## Rat lung proteome over four days after oleic acid-induced acute lung injury [1-99 of 599]

Oleic acid given to rats injures the pulmonary capillary endothelium and alveolar epithelium. This causes permeability edema, neutrophil influx and diffuse alveolar damage, so it is widely used as a model of acute lung injury and ARDS. Whole lung tissue was sampled before oleic acid administration and at 3, 6, 24, 48 and 96 hours afterwards.

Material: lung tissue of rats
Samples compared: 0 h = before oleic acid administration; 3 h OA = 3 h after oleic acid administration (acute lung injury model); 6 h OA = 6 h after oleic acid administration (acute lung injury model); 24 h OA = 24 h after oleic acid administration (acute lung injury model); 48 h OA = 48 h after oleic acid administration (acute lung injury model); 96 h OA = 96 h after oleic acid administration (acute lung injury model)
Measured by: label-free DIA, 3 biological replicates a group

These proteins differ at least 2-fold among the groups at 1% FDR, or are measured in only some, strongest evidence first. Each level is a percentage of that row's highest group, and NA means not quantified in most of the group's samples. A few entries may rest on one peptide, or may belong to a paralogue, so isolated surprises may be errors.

Serpine1 Plasminogen activator inhibitor 1  0 h = 3, 3 h OA = 73, 6 h OA = 100, 24 h OA = 37, 48 h OA = 37, 96 h OA = 8
Retnla Resistin-like alpha  0 h = 2, 3 h OA = 2, 6 h OA = 6, 24 h OA = 34, 48 h OA = 100, 96 h OA = 8
Hmox1 Heme oxygenase 1  0 h = 7, 3 h OA = 23, 6 h OA = 72, 24 h OA = 65, 48 h OA = 100, 96 h OA = 11
Timp1 Metalloproteinase inhibitor 1  0 h = 7, 3 h OA = 42, 6 h OA = 100, 24 h OA = 68, 48 h OA = 60, 96 h OA = 9
Elane Elastase, neutrophil expressed  0 h = 8, 3 h OA = 100, 6 h OA = 84, 24 h OA = 14, 48 h OA = 12, 96 h OA = 10
Sfn Stratifin  0 h = 4, 3 h OA = 10, 6 h OA = 19, 24 h OA = 25, 48 h OA = 100, 96 h OA = 13
Arg1 Arginase-1  0 h = 9, 3 h OA = 11, 6 h OA = 16, 24 h OA = 35, 48 h OA = 100, 96 h OA = 34
Camp Cathelicidin antimicrobial peptide  0 h = 11, 3 h OA = 71, 6 h OA = 100, 24 h OA = 18, 48 h OA = 15, 96 h OA = 14
Defa Neutrophil antibiotic peptide NP-2  0 h = 8, 3 h OA = 100, 6 h OA = 65, 24 h OA = 16, 48 h OA = 20, 96 h OA = 14
Mpo Myeloperoxidase  0 h = 11, 3 h OA = 100, 6 h OA = 88, 24 h OA = 21, 48 h OA = 22, 96 h OA = 15
Nfkbiz NFKB inhibitor zeta  0 h = 14, 3 h OA = 100, 6 h OA = 88, 24 h OA = 22, 48 h OA = 21, 96 h OA = 10
Mmp8 Neutrophil collagenase  0 h = 13, 3 h OA = 100, 6 h OA = 89, 24 h OA = 18, 48 h OA = 14, 96 h OA = 14
Proz Protein Z, vitamin K-dependent plasma glycoprotein  0 h = 10, 3 h OA = 100, 6 h OA = 85, 24 h OA = 25, 48 h OA = 20, 96 h OA = 11
Gpnmb Transmembrane glycoprotein NMB  0 h = 5, 3 h OA = 6, 6 h OA = 8, 24 h OA = 19, 48 h OA = 100, 96 h OA = 19
Mt2 Metallothionein-2  0 h = 3, 3 h OA = 44, 6 h OA = 100, 24 h OA = 22, 48 h OA = 62, 96 h OA = 23
Ngp Neutrophilic granule protein  0 h = 14, 3 h OA = 92, 6 h OA = 100, 24 h OA = 20, 48 h OA = 19, 96 h OA = 17
Mmp9 Matrix metalloproteinase-9  0 h = 14, 3 h OA = 100, 6 h OA = 96, 24 h OA = 19, 48 h OA = 13, 96 h OA = 17
S100a9 Protein S100-A9  0 h = 12, 3 h OA = 72, 6 h OA = 100, 24 h OA = 20, 48 h OA = 20, 96 h OA = 16
Gch1 GTP cyclohydrolase 1  0 h = 12, 3 h OA = 21, 6 h OA = 28, 24 h OA = 62, 48 h OA = 100, 96 h OA = 20
Apoc2 Apolipoprotein C-II  0 h = 17, 3 h OA = 100, 6 h OA = 32, 24 h OA = 15, 48 h OA = 14, 96 h OA = 14
Mgam Maltase-glucoamylase  0 h = 15, 3 h OA = 100, 6 h OA = 77, 24 h OA = 35, 48 h OA = 58, 96 h OA = 15
Apoc4 Apolipoprotein C-IV  0 h = 18, 3 h OA = 100, 6 h OA = 48, 24 h OA = 15, 48 h OA = 11, 96 h OA = 10
Apob Apolipoprotein B-100  0 h = 19, 3 h OA = 100, 6 h OA = 84, 24 h OA = 33, 48 h OA = 25, 96 h OA = 13
ENSRNOG00000066431 Ig-like domain-containing protein  0 h = 3, 3 h OA = 62, 6 h OA = 30, 24 h OA = 11, 48 h OA = 100, 96 h OA = 4
Fcn2 Ficolin-2  0 h = 16, 3 h OA = 100, 6 h OA = 73, 24 h OA = 23, 48 h OA = 16, 96 h OA = 17
Apoa2 Apolipoprotein A-II  0 h = 6, 3 h OA = 100, 6 h OA = 39, 24 h OA = 9, 48 h OA = 13, 96 h OA = 12
Defb4 Beta-defensin 4  0 h = 13, 3 h OA = 22, 6 h OA = 15, 24 h OA = 51, 48 h OA = 100, 96 h OA = 31
Apoa1 Apolipoprotein A-I  0 h = 12, 3 h OA = 100, 6 h OA = 68, 24 h OA = 18, 48 h OA = 14, 96 h OA = 9
Ptx3 Pentraxin 3  0 h = NA, 3 h OA = 50, 6 h OA = 100, 24 h OA = 24, 48 h OA = 45, 96 h OA = 9
Lrg1 Leucine-rich alpha-2-glycoprotein 1  0 h = 17, 3 h OA = 100, 6 h OA = 97, 24 h OA = 24, 48 h OA = 24, 96 h OA = 21
Ctsg Cathepsin G  0 h = 13, 3 h OA = 100, 6 h OA = 93, 24 h OA = 24, 48 h OA = 25, 96 h OA = 19
Lcn2 Neutrophil gelatinase-associated lipocalin  0 h = 9, 3 h OA = 71, 6 h OA = 77, 24 h OA = 47, 48 h OA = 100, 96 h OA = 9
Cd177 CD177 molecule  0 h = 16, 3 h OA = 99, 6 h OA = 100, 24 h OA = 30, 48 h OA = 28, 96 h OA = 25
Igh-1a Ig gamma-2B chain C region  0 h = 7, 3 h OA = 100, 6 h OA = 47, 24 h OA = 33, 48 h OA = 28, 96 h OA = 18
Pglyrp1 Peptidoglycan recognition protein 1  0 h = 17, 3 h OA = 100, 6 h OA = 88, 24 h OA = 21, 48 h OA = 15, 96 h OA = 18
Slpi-ps1 Antileukoproteinase-like 2  0 h = 10, 3 h OA = 100, 6 h OA = 44, 24 h OA = 15, 48 h OA = 43, 96 h OA = 8
Serpina11 Serpin A11  0 h = 10, 3 h OA = 100, 6 h OA = 81, 24 h OA = 23, 48 h OA = 11, 96 h OA = 12
Trem1 Triggering receptor expressed on myeloid cells 1  0 h = 13, 3 h OA = 100, 6 h OA = 81, 24 h OA = 37, 48 h OA = 56, 96 h OA = 21
Apon Apolipoprotein N  0 h = 17, 3 h OA = 100, 6 h OA = 83, 24 h OA = 25, 48 h OA = 23, 96 h OA = 10
Rnase2 Pre-eosinophil-associated ribonuclease-2  0 h = 15, 3 h OA = 100, 6 h OA = 64, 24 h OA = 20, 48 h OA = 28, 96 h OA = 11
Chit1 chitinase  0 h = 16, 3 h OA = 100, 6 h OA = 93, 24 h OA = 24, 48 h OA = 34, 96 h OA = 21
Apoa5 Apolipoprotein A-V  0 h = 7, 3 h OA = 100, 6 h OA = 57, 24 h OA = 9, 48 h OA = NA, 96 h OA = 23
ENSRNOG00000064086 Ig-like domain-containing protein  0 h = 4, 3 h OA = 55, 6 h OA = 83, 24 h OA = 49, 48 h OA = 100, 96 h OA = 25
F10 Coagulation factor X  0 h = 16, 3 h OA = 100, 6 h OA = 96, 24 h OA = 30, 48 h OA = 28, 96 h OA = 19
Ceacam4 CEA cell adhesion molecule 4  0 h = 17, 3 h OA = 100, 6 h OA = 98, 24 h OA = 27, 48 h OA = 28, 96 h OA = 20
Cthrc1 Collagen triple helix repeat-containing protein 1  0 h = 11, 3 h OA = 13, 6 h OA = 12, 24 h OA = 45, 48 h OA = 100, 96 h OA = 15
Vtn Aa1018  0 h = 14, 3 h OA = 100, 6 h OA = 92, 24 h OA = 32, 48 h OA = 28, 96 h OA = 16
Ldhc L-lactate dehydrogenase C chain  0 h = 14, 3 h OA = 100, 6 h OA = 90, 24 h OA = 37, 48 h OA = 30, 96 h OA = 25
Cdk1 Cyclin-dependent kinase 1  0 h = 17, 3 h OA = 14, 6 h OA = 12, 24 h OA = 28, 48 h OA = 100, 96 h OA = 23
Cxcr2 C-X-C chemokine receptor type 2  0 h = 11, 3 h OA = 100, 6 h OA = 54, 24 h OA = NA, 48 h OA = 11, 96 h OA = 15
Defa11 Defensin alpha 11  0 h = 13, 3 h OA = 100, 6 h OA = 59, 24 h OA = 37, 48 h OA = 15, 96 h OA = 14
Cfhr2 Complement factor H-related 2  0 h = 17, 3 h OA = 100, 6 h OA = 99, 24 h OA = 32, 48 h OA = 33, 96 h OA = 14
ENSRNOG00000067551 Ig-like domain-containing protein  0 h = 9, 3 h OA = 85, 6 h OA = 88, 24 h OA = 37, 48 h OA = 100, 96 h OA = 10
Rrm2 Ribonucleoside-diphosphate reductase subunit M2  0 h = 20, 3 h OA = 12, 6 h OA = 17, 24 h OA = 54, 48 h OA = 100, 96 h OA = 25
C4b Complement C4B (Chido blood group)  0 h = 19, 3 h OA = 100, 6 h OA = 83, 24 h OA = 27, 48 h OA = 39, 96 h OA = 31
Ldlr Low-density lipoprotein receptor  0 h = 25, 3 h OA = 29, 6 h OA = 42, 24 h OA = 70, 48 h OA = 100, 96 h OA = 21
F3 Tissue factor  0 h = 22, 3 h OA = 68, 6 h OA = 94, 24 h OA = 83, 48 h OA = 100, 96 h OA = 31
Pbk PDZ binding kinase  0 h = 23, 3 h OA = 19, 6 h OA = 12, 24 h OA = 44, 48 h OA = 100, 96 h OA = 32
Itga2b Integrin subunit alpha 2b  0 h = 31, 3 h OA = 100, 6 h OA = 73, 24 h OA = 35, 48 h OA = 17, 96 h OA = 25
Serpina10 Protein Z-dependent protease inhibitor  0 h = 16, 3 h OA = 98, 6 h OA = 100, 24 h OA = 36, 48 h OA = 40, 96 h OA = 18
Fosl2 Fos-related antigen 2  0 h = 17, 3 h OA = 95, 6 h OA = 100, 24 h OA = 29, 48 h OA = 49, 96 h OA = 26
AABR07034730.2 Ig-like domain-containing protein  0 h = 8, 3 h OA = 67, 6 h OA = 100, 24 h OA = 70, 48 h OA = 54, 96 h OA = 25
Mbl2 Mannose-binding protein C  0 h = 26, 3 h OA = 100, 6 h OA = 76, 24 h OA = 26, 48 h OA = 18, 96 h OA = 22
Asf1b ASF1 anti-silencing function 1 homolog B (S. cerevisiae)  0 h = 19, 3 h OA = 24, 6 h OA = 14, 24 h OA = 47, 48 h OA = 100, 96 h OA = 21
Vnn3 Vanin 3  0 h = 18, 3 h OA = 100, 6 h OA = 76, 24 h OA = 53, 48 h OA = 54, 96 h OA = 16
Padi4 Protein-arginine deiminase type-4  0 h = 17, 3 h OA = 68, 6 h OA = 100, 24 h OA = 32, 48 h OA = 27, 96 h OA = 23
Muc1 Mucin-1  0 h = 24, 3 h OA = 28, 6 h OA = 32, 24 h OA = 64, 48 h OA = 100, 96 h OA = 35
Prtn3 Proteinase 3  0 h = 15, 3 h OA = 100, 6 h OA = 77, 24 h OA = 22, 48 h OA = 16, 96 h OA = 18
Tcn2 Transcobalamin-2  0 h = 26, 3 h OA = 100, 6 h OA = 67, 24 h OA = 24, 48 h OA = 31, 96 h OA = 27
Clec1b C-type lectin domain family 1 member B  0 h = 44, 3 h OA = 100, 6 h OA = 70, 24 h OA = 50, 48 h OA = 13, 96 h OA = 26
Slc18a2 Synaptic vesicular amine transporter  0 h = 40, 3 h OA = 100, 6 h OA = 67, 24 h OA = 38, 48 h OA = 15, 96 h OA = 35
Lfng Beta-1,3-N-acetylglucosaminyltransferase lunatic fringe  0 h = 16, 3 h OA = 14, 6 h OA = 100, 24 h OA = 15, 48 h OA = 18, 96 h OA = 10
Np4 Defensin alpha 4  0 h = 22, 3 h OA = 100, 6 h OA = 66, 24 h OA = 27, 48 h OA = 18, 96 h OA = 25
Qsox1 Sulfhydryl oxidase 1  0 h = 25, 3 h OA = 100, 6 h OA = 88, 24 h OA = 44, 48 h OA = 54, 96 h OA = 31
Hmgcs1 Hydroxymethylglutaryl-CoA synthase, cytoplasmic  0 h = 25, 3 h OA = 27, 6 h OA = 34, 24 h OA = 71, 48 h OA = 100, 96 h OA = 23
C4bpa C4b-binding protein alpha chain  0 h = 16, 3 h OA = 100, 6 h OA = 86, 24 h OA = 38, 48 h OA = 46, 96 h OA = 22
Idi1 Isopentenyl-diphosphate Delta-isomerase 1  0 h = 24, 3 h OA = 21, 6 h OA = 29, 24 h OA = 47, 48 h OA = 100, 96 h OA = 25
Apcs Serum amyloid P-component  0 h = 15, 3 h OA = 69, 6 h OA = 58, 24 h OA = 53, 48 h OA = 100, 96 h OA = 18
Prg2 Bone marrow proteoglycan  0 h = 12, 3 h OA = 19, 6 h OA = 16, 24 h OA = 43, 48 h OA = 100, 96 h OA = 59
Chia Acidic mammalian chitinase  0 h = 19, 3 h OA = 11, 6 h OA = 16, 24 h OA = 39, 48 h OA = 100, 96 h OA = 41
Gp1bb Platelet glycoprotein Ib beta chain  0 h = 36, 3 h OA = 100, 6 h OA = 68, 24 h OA = 44, 48 h OA = 17, 96 h OA = 25
Pon1 Serum paraoxonase/arylesterase 1  0 h = 21, 3 h OA = 99, 6 h OA = 100, 24 h OA = 35, 48 h OA = 27, 96 h OA = 17
Iqgap3 IQ motif containing GTPase activating protein 3  0 h = 26, 3 h OA = 34, 6 h OA = 16, 24 h OA = 35, 48 h OA = 100, 96 h OA = 36
Chi3l1 Chitinase-3-like protein 1  0 h = 21, 3 h OA = 100, 6 h OA = 82, 24 h OA = 49, 48 h OA = 67, 96 h OA = 26
Alb Albumin  0 h = 22, 3 h OA = 100, 6 h OA = 99, 24 h OA = 38, 48 h OA = 39, 96 h OA = 16
ENSRNOG00000066971 Ig-like domain-containing protein  0 h = 16, 3 h OA = 68, 6 h OA = 71, 24 h OA = 79, 48 h OA = 100, 96 h OA = 29
Crp C-reactive protein  0 h = 17, 3 h OA = 98, 6 h OA = 100, 24 h OA = 35, 48 h OA = 38, 96 h OA = 21
Lcat Phosphatidylcholine-sterol acyltransferase  0 h = 19, 3 h OA = 100, 6 h OA = 66, 24 h OA = 23, 48 h OA = 15, 96 h OA = 15
Ly6b Lymphocyte antigen 6B  0 h = 19, 3 h OA = 20, 6 h OA = 35, 24 h OA = 53, 48 h OA = 100, 96 h OA = 41
Cyp51a1 Lanosterol 14-alpha demethylase  0 h = 26, 3 h OA = 31, 6 h OA = 37, 24 h OA = 68, 48 h OA = 100, 96 h OA = 29
Klkb1 Plasma kallikrein  0 h = 15, 3 h OA = 100, 6 h OA = 74, 24 h OA = 27, 48 h OA = 51, 96 h OA = 18
Kng1 Kininogen-1  0 h = 15, 3 h OA = 100, 6 h OA = 55, 24 h OA = 24, 48 h OA = 39, 96 h OA = 21
Spp2 Secreted phosphoprotein 24  0 h = 19, 3 h OA = 85, 6 h OA = 100, 24 h OA = 29, 48 h OA = 27, 96 h OA = 25
Mug2 Murinoglobulin-2  0 h = 14, 3 h OA = 100, 6 h OA = 69, 24 h OA = 24, 48 h OA = 28, 96 h OA = 13
ENSRNOG00000066072 Ig-like domain-containing protein  0 h = 14, 3 h OA = 100, 6 h OA = 96, 24 h OA = 79, 48 h OA = 85, 96 h OA = 15
Mbl1 Mannose-binding protein A  0 h = 22, 3 h OA = 100, 6 h OA = 76, 24 h OA = 35, 48 h OA = 37, 96 h OA = 23
ENSRNOG00000062976 Ig-like domain-containing protein  0 h = 12, 3 h OA = 59, 6 h OA = 100, 24 h OA = 77, 48 h OA = 88, 96 h OA = 19
Csta3 Similar to stefin A2  0 h = 15, 3 h OA = 75, 6 h OA = 100, 24 h OA = 18, 48 h OA = 17, 96 h OA = 23
Nkg7 Natural killer cell granule protein 7  0 h = 23, 3 h OA = 100, 6 h OA = 97, 24 h OA = 32, 48 h OA = 39, 96 h OA = 26

Neutrophil granule proteins such as elastase, myeloperoxidase, cathelicidin, Mmp8, Mmp9, Ngp and S100-A9 peak at 3–6 h, together with plasma apolipoproteins and other plasma proteins. This fits early neutrophil recruitment and vascular leak into the tissue. A later wave peaking at 48 h includes heme oxygenase 1, arginase-1, Gpnmb, resistin-like alpha and stratifin, consistent with macrophage activation and epithelial repair; because whole tissue was used, much of the change reflects shifts in cell composition and plasma content rather than regulation within resident cells.